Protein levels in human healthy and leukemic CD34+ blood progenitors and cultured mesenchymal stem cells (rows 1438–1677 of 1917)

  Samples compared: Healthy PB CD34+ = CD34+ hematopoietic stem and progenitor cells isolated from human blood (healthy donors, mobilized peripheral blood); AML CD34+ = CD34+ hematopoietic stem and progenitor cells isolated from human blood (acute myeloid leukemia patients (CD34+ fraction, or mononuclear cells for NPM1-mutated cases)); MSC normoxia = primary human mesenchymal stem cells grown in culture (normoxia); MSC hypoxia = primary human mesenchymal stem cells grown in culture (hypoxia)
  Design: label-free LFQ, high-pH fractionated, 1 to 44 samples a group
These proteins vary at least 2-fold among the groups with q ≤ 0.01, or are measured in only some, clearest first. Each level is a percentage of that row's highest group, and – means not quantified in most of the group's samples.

Gene	Protein name	Healthy PB CD34+	AML CD34+	MSC normoxia	MSC hypoxia
NDUFB7	NADH dehydrogenase [ubiquinone] 1 beta subcomplex subunit 7	91	100	65	29
SMARCA5	SWI/SNF-related matrix-associated actin-dependent regulator of chromatin subfamily A member 5	88	100	40	49
COLGALT1	Procollagen galactosyltransferase 1	24	29	68	100
RBL2	Retinoblastoma-like protein 2	81	100	31	43
SEC14L1	SEC14-like protein 1	–	28	39	100
YTHDF3	YTH domain-containing family protein 3	32	32	100	53
LSS	Lanosterol synthase	30	27	100	87
TMPO	Lamina-associated polypeptide 2, isoform alpha	100	99	43	45
SLTM	SAFB-like transcription modulator	77	100	44	57
ISG20L2	Interferon-stimulated 20 kDa exonuclease-like 2	61	100	38	39
ORC1	Origin recognition complex subunit 1	60	100	25	–
PDHX	Pyruvate dehydrogenase protein X component, mitochondrial	84	100	55	32
NBN	Nibrin	100	93	33	57
XAB2	Pre-mRNA-splicing factor SYF1	90	100	40	59
ARRDC1	Arrestin domain-containing protein 1	76	100	32	69
TLK1	Serine/threonine-protein kinase tousled-like 1	88	100	42	31
GTF2I	General transcription factor II-I	98	100	32	39
PRPS2	Ribose-phosphate pyrophosphokinase 2	95	50	100	100
THOC5	THO complex subunit 5	93	100	35	47
USP16	Ubiquitin carboxyl-terminal hydrolase 16	52	35	85	100
ZNF24	Zinc finger protein 24	66	100	32	38
UTRN	Utrophin	30	29	100	80
CHAMP1	Chromosome alignment-maintaining phosphoprotein 1	100	99	39	45
MRPL27	Large ribosomal subunit protein bL27m	100	98	67	26
CCDC9	Coiled-coil domain-containing protein 9	33	33	100	82
EEF2K	Eukaryotic elongation factor 2 kinase	25	56	100	77
SP2	Transcription factor Sp2	90	100	35	38
TRMT61A	tRNA (adenine(58)-N(1))-methyltransferase catalytic subunit TRMT61A	98	100	60	33
MAP2K2	Dual specificity mitogen-activated protein kinase kinase 2	49	36	100	92
ACTN4	Alpha-actinin-4	41	42	100	98
SEC62	Translocation protein SEC62	31	44	46	100
ZNF660	Zinc finger protein 660	26	26	100	–
ZMYM2	Zinc finger MYM-type protein 2	91	100	34	71
COG2	Conserved oligomeric Golgi complex subunit 2	48	43	100	95
LIN9	Protein lin-9 homolog	99	100	26	59
CCDC186	Coiled-coil domain-containing protein 186	34	29	75	100
ECH1	Delta(3,5)-Delta(2,4)-dienoyl-CoA isomerase, mitochondrial	78	100	42	32
STX18	Syntaxin-18	26	34	100	69
MED17	Mediator of RNA polymerase II transcription subunit 17	87	100	43	47
USP9X	Ubiquitin carboxyl-terminal hydrolase 9X	46	41	100	96
MCAT	Malonyl-CoA-acyl carrier protein transacylase, mitochondrial	80	100	29	45
SAR1A	Small COPII coat GTPase SAR1A	41	28	100	78
TOR1AIP1	Torsin-1A-interacting protein 1	71	100	40	55
FKBP3	Peptidyl-prolyl cis-trans isomerase FKBP3	40	39	63	100
BOD1	Biorientation of chromosomes in cell division protein 1	26	44	73	100
CTHRC1	Collagen triple helix repeat-containing protein 1	–	–	100	43
DNAJA2	DnaJ homolog subfamily A member 2	35	41	100	69
NOLC1	Nucleolar and coiled-body phosphoprotein 1	81	100	54	32
PSMD8	26S proteasome non-ATPase regulatory subunit 8	45	38	100	75
GLRX	Glutaredoxin-1	68	32	69	100
RPS10	Small ribosomal subunit protein eS10	50	36	99	100
MRPS30	Large ribosomal subunit protein mL65	70	100	63	32
NDUFB1	NADH dehydrogenase [ubiquinone] 1 beta subcomplex subunit 1	48	100	97	27
RNF20	E3 ubiquitin-protein ligase BRE1A	86	100	50	55
NKAP	NF-kappa-B-activating protein	84	100	29	74
SGTA	Small glutamine-rich tetratricopeptide repeat-containing protein alpha	44	29	100	49
SH2B1	SH2B adapter protein 1	–	–	100	28
PDHA1	Pyruvate dehydrogenase E1 component subunit alpha, somatic form, mitochondrial	79	100	42	38
NSMCE3	Non-structural maintenance of chromosomes element 3 homolog	100	89	26	41
RWDD4	RWD domain-containing protein 4	–	29	100	68
LNPK	Endoplasmic reticulum junction formation protein lunapark	26	34	92	100
RABEPK	Rab9 effector protein with kelch motifs	35	27	100	48
KATNAL1	Katanin p60 ATPase-containing subunit A-like 1	36	31	100	94
MRPL46	Large ribosomal subunit protein mL46	72	100	75	31
ZFYVE19	Abscission/NoCut checkpoint regulator	28	30	60	100
ROCK2	Rho-associated protein kinase 2	37	44	100	93
WDR26	WD repeat-containing protein 26	33	42	100	70
TUBB	Tubulin beta chain	30	38	100	98
SRPRA	Signal recognition particle receptor subunit alpha	56	39	100	93
TNC	Tenascin	–	–	100	29
PPOX	Protoporphyrinogen oxidase	83	100	32	35
LUC7L2	Putative RNA-binding protein Luc7-like 2	95	100	42	48
SCCPDH	Saccharopine dehydrogenase-like oxidoreductase	72	100	38	42
RABGGTA	Geranylgeranyl transferase type-2 subunit alpha	49	34	100	76
RAB6A	Ras-related protein Rab-6A	43	40	100	98
ZFP64	Zinc finger protein 64	88	100	27	–
DNAJC9	DnaJ homolog subfamily C member 9	73	100	32	49
TAF3	Transcription initiation factor TFIID subunit 3	86	100	32	60
PDIA3	Protein disulfide-isomerase A3	36	44	93	100
NCOA5	Nuclear receptor coactivator 5	87	100	43	63
NDUFS2	NADH dehydrogenase [ubiquinone] iron-sulfur protein 2, mitochondrial	97	100	49	35
NCOA3	Nuclear receptor coactivator 3	48	71	100	38
MTIF2	Translation initiation factor IF-2, mitochondrial	82	100	35	31
RBM15	RNA-binding protein 15	77	100	49	55
UBE2V1	Ubiquitin-conjugating enzyme E2 variant 1	59	40	100	91
DDX55	ATP-dependent RNA helicase DDX55	75	100	38	43
SYNPO	Synaptopodin	–	–	100	35
GPALPP1	GPALPP motifs-containing protein 1	77	100	37	45
RPA2	Replication protein A 32 kDa subunit	100	96	35	51
FNDC3A	Fibronectin type-III domain-containing protein 3A	30	35	90	100
HINT2	Adenosine 5'-monophosphoramidase HINT2	100	83	36	29
ANGEL2	Protein angel homolog 2	84	100	100	32
ALDH18A1	Delta-1-pyrroline-5-carboxylate synthase	31	33	100	69
MRPL15	Large ribosomal subunit protein uL15m	86	100	76	33
KDM5A	Lysine-specific demethylase 5A	95	100	51	39
PGM2	Phosphopentomutase	100	98	35	55
IMMT	MICOS complex subunit MIC60	79	100	55	43
C1QBP	Complement component 1 Q subcomponent-binding protein, mitochondrial	77	100	44	34
ERGIC3	Endoplasmic reticulum-Golgi intermediate compartment protein 3	30	79	100	92
DAXX	Death domain-associated protein 6	80	100	37	51
EPN1	Epsin-1	32	32	100	81
CEP63	Centrosomal protein of 63 kDa	64	100	37	51
ZFP91	E3 ubiquitin-protein ligase ZFP91	66	100	35	71
ORC2	Origin recognition complex subunit 2	77	100	33	42
PAIP1	Polyadenylate-binding protein-interacting protein 1	46	36	100	91
SHOC2	Leucine-rich repeat protein SHOC-2	40	52	100	80
CLPP	ATP-dependent Clp protease proteolytic subunit, mitochondrial	69	100	54	34
RPL7A	Large ribosomal subunit protein eL8	58	45	100	74
FTSJ1	tRNA (cytidine(32)/guanosine(34)-2'-O)-methyltransferase	29	29	100	91
RPRD1B	Regulation of nuclear pre-mRNA domain-containing protein 1B	90	100	37	82
GTF3C1	General transcription factor 3C polypeptide 1	94	100	49	45
SYMPK	Symplekin	94	100	45	50
RPS8	Small ribosomal subunit protein eS8	55	43	93	100
GMPPB	Mannose-1-phosphate guanylyltransferase catalytic subunit beta	58	37	100	100
STAM2	Signal transducing adapter molecule 2	41	31	100	79
GNB2	Guanine nucleotide-binding protein G(I)/G(S)/G(T) subunit beta-2	40	31	92	100
PPP2R5D	Serine/threonine-protein phosphatase 2A 56 kDa regulatory subunit delta isoform	46	42	100	94
DHX57	Putative ATP-dependent RNA helicase DHX57	51	36	100	63
SH3GLB1	Endophilin-B1	34	35	56	100
ANKZF1	tRNA endonuclease ANKZF1	49	38	67	100
ZNF384	Zinc finger protein 384	90	100	32	50
MTA1	Metastasis-associated protein MTA1	94	100	33	41
RPS28	Small ribosomal subunit protein eS28	53	40	100	79
LSM4	U6 snRNA-associated Sm-like protein LSm4	76	100	35	48
PSD4	PH and SEC7 domain-containing protein 4	49	100	–	–
PARS2	Probable proline--tRNA ligase, mitochondrial	86	100	41	29
PDPK1	3-phosphoinositide-dependent protein kinase 1	31	30	100	41
SRM	Spermidine synthase	35	32	100	86
AP3S1	AP-3 complex subunit sigma-1	49	38	100	98
POLD2	DNA polymerase delta subunit 2	86	100	31	42
CDK11B	Cyclin-dependent kinase 11B	75	100	50	52
MARK3	MAP/microtubule affinity-regulating kinase 3	54	42	100	87
PFN2	Profilin-2	–	–	100	44
EHMT2	Histone-lysine N-methyltransferase EHMT2	98	100	32	66
VPS37A	Vacuolar protein sorting-associated protein 37A	32	37	100	79
SLC25A22	Mitochondrial glutamate carrier 1	65	100	43	46
CCDC82	Coiled-coil domain-containing protein 82	35	100	–	95
NDUFS1	NADH-ubiquinone oxidoreductase 75 kDa subunit, mitochondrial	99	100	46	32
ZNFX1	NFX1-type zinc finger-containing protein 1	39	34	100	76
TADA1	Transcriptional adapter 1	64	100	44	50
TCEA1	Transcription elongation factor A protein 1	85	100	45	52
NDUFV1	NADH dehydrogenase [ubiquinone] flavoprotein 1, mitochondrial	86	100	50	29
CPSF6	Cleavage and polyadenylation specificity factor subunit 6	70	100	44	52
EIF2B3	Translation initiation factor eIF2B subunit gamma	61	42	100	83
NUMA1	Nuclear mitotic apparatus protein 1	98	100	33	61
ZC3H18	Zinc finger CCCH domain-containing protein 18	87	100	51	48
NCLN	BOS complex subunit NCLN	35	41	100	77
SETD2	Histone-lysine N-methyltransferase SETD2	91	100	39	54
RABGEF1	Rab5 GDP/GTP exchange factor	42	38	79	100
RAC2	Ras-related C3 botulinum toxin substrate 2	100	95	32	34
ZNF830	Zinc finger protein 830	100	93	39	45
TIMM10B	Mitochondrial import inner membrane translocase subunit Tim10 B	100	92	91	31
DDX23	Probable ATP-dependent RNA helicase DDX23	100	95	44	57
PLIN3	Perilipin-3	38	38	95	100
PANK4	4'-phosphopantetheine phosphatase	64	41	97	100
PRPS1	Ribose-phosphate pyrophosphokinase 1	73	43	91	100
TBC1D22A	TBC1 domain family member 22A	33	32	100	61
CYB5R3	NADH-cytochrome b5 reductase 3	36	32	86	100
KGD4	Alpha-ketoglutarate dehydrogenase component 4	74	100	41	35
LDLR	Low-density lipoprotein receptor	–	–	100	42
NUFIP2	FMR1-interacting protein NUFIP2	53	38	100	88
RAB1A	Ras-related protein Rab-1A	46	35	80	100
RPL13A	Large ribosomal subunit protein uL13	34	40	100	84
LRPPRC	Leucine-rich PPR motif-containing protein, mitochondrial	94	100	48	30
GSK3B	Glycogen synthase kinase-3 beta	47	45	99	100
LARS1	Leucine--tRNA ligase, cytoplasmic	66	43	100	82
GLS	Glutaminase kidney isoform, mitochondrial	33	35	100	65
TAOK1	Serine/threonine-protein kinase TAO1	50	37	77	100
ATXN2L	Ataxin-2-like protein	47	43	100	73
RALY	RNA-binding protein Raly	91	100	33	60
UBTF	Nucleolar transcription factor 1	100	89	34	47
UBA5	Ubiquitin-like modifier-activating enzyme 5	35	30	100	58
PCF11	Pre-mRNA cleavage complex 2 protein Pcf11	79	100	48	59
CDV3	Protein CDV3 homolog	33	33	96	100
PHKA2	Phosphorylase b kinase regulatory subunit alpha, liver isoform	100	71	32	39
TAPT1	Transmembrane anterior posterior transformation protein 1 homolog	48	100	86	31
IBTK	Inhibitor of Bruton tyrosine kinase	64	31	100	37
ZMIZ1	Zinc finger MIZ domain-containing protein 1	83	100	36	60
RAD50	DNA repair protein RAD50	90	100	31	47
DDX17	Probable ATP-dependent RNA helicase DDX17	76	100	45	87
HDHD5	Haloacid dehalogenase-like hydrolase domain-containing 5	69	100	34	36
SRP54	Signal recognition particle subunit SRP54	46	45	97	100
RUSF1	RUS family member 1	41	78	100	47
DCK	Deoxycytidine kinase	84	100	34	42
UTP6	U3 small nucleolar RNA-associated protein 6 homolog	73	100	52	37
MID1	E3 ubiquitin-protein ligase Midline-1	–	–	100	32
METTL16	RNA N(6)-adenosine-methyltransferase METTL16	82	100	35	51
ARFIP2	Arfaptin-2	35	32	85	100
IRF2BP2	Interferon regulatory factor 2-binding protein 2	85	100	40	60
SSR4	Translocon-associated protein subunit delta	38	34	93	100
ZNF207	BUB3-interacting and GLEBS motif-containing protein ZNF207	93	100	37	70
PRDX1	Peroxiredoxin-1	61	32	100	71
AP3M1	AP-3 complex subunit mu-1	76	45	100	65
FDXR	NADPH:adrenodoxin oxidoreductase, mitochondrial	70	100	62	32
UBP1	Upstream-binding protein 1	82	49	100	59
RPL10A	Large ribosomal subunit protein uL1	50	49	78	100
ELOB	Elongin-B	39	44	100	72
PSMC3	26S proteasome regulatory subunit 6A	55	47	100	79
RPL15	Large ribosomal subunit protein eL15	35	35	100	62
MBD1	Methyl-CpG-binding domain protein 1	100	94	38	62
SUGT1	Protein SGT1 homolog	42	50	100	91
PRPF18	Pre-mRNA-splicing factor 18	82	98	34	100
C7orf25	UPF0415 protein C7orf25	54	34	86	100
INTS9	Integrator complex subunit 9	73	100	39	54
SNX1	Sorting nexin-1	41	36	100	81
AVEN	Cell death regulator Aven	49	34	100	79
ATRX	Transcriptional regulator ATRX	100	84	37	60
SUDS3	Sin3 histone deacetylase corepressor complex component SDS3	93	100	36	35
MANF	Mesencephalic astrocyte-derived neurotrophic factor	31	46	100	94
PCTP	Phosphatidylcholine transfer protein	60	100	43	56
WIPF1	WAS/WASL-interacting protein family member 1	100	97	49	41
WDR12	Ribosome biogenesis protein WDR12	64	100	75	37
APEX1	DNA repair nuclease/redox regulator APEX1	78	100	37	51
NOL8	Nucleolar protein 8	99	100	35	48
ACTR1B	Beta-centractin	70	37	45	100
TCF25	Ribosome quality control complex subunit TCF25	36	39	100	92
USP48	Ubiquitin carboxyl-terminal hydrolase 48	100	95	39	40
ILKAP	Integrin-linked kinase-associated serine/threonine phosphatase 2C	86	100	41	58
AK3	GTP:AMP phosphotransferase AK3, mitochondrial	100	97	47	37
TOP1	DNA topoisomerase 1	92	100	45	42
MRPL38	Large ribosomal subunit protein mL38	65	100	79	38
SCFD1	Sec1 family domain-containing protein 1	42	49	100	95
LUC7L3	Luc7-like protein 3	92	100	41	43
PIP4P1	Type 1 phosphatidylinositol 4,5-bisphosphate 4-phosphatase	54	100	84	41
NUP50	Nuclear pore complex protein Nup50	97	100	50	51
AP3D1	AP-3 complex subunit delta-1	52	44	96	100
ATP5F1D	ATP synthase F(1) complex subunit delta, mitochondrial	70	100	39	61
SBNO1	Protein strawberry notch homolog 1	81	100	44	47
SRP72	Signal recognition particle subunit SRP72	42	54	100	89
AQR	RNA helicase aquarius	100	88	39	42
CTNNBL1	Beta-catenin-like protein 1	100	95	39	53
ADNP	Activity-dependent neuroprotector homeobox protein	91	100	37	56
SMARCC1	SWI/SNF complex subunit SMARCC1	73	100	38	45
CDC40	Pre-mRNA-processing factor 17	94	100	39	61
POGLUT1	Protein O-glucosyltransferase 1	63	100	45	42
POGZ	Pogo transposable element with ZNF domain	100	92	37	48
HADHA	Trifunctional enzyme subunit alpha, mitochondrial	93	100	51	45
PRRC2C	Protein PRRC2C	49	46	100	79
ATF1	Cyclic AMP-dependent transcription factor ATF-1	58	100	69	34
ATP5PO	ATP synthase peripheral stalk subunit OSCP, mitochondrial	79	100	71	40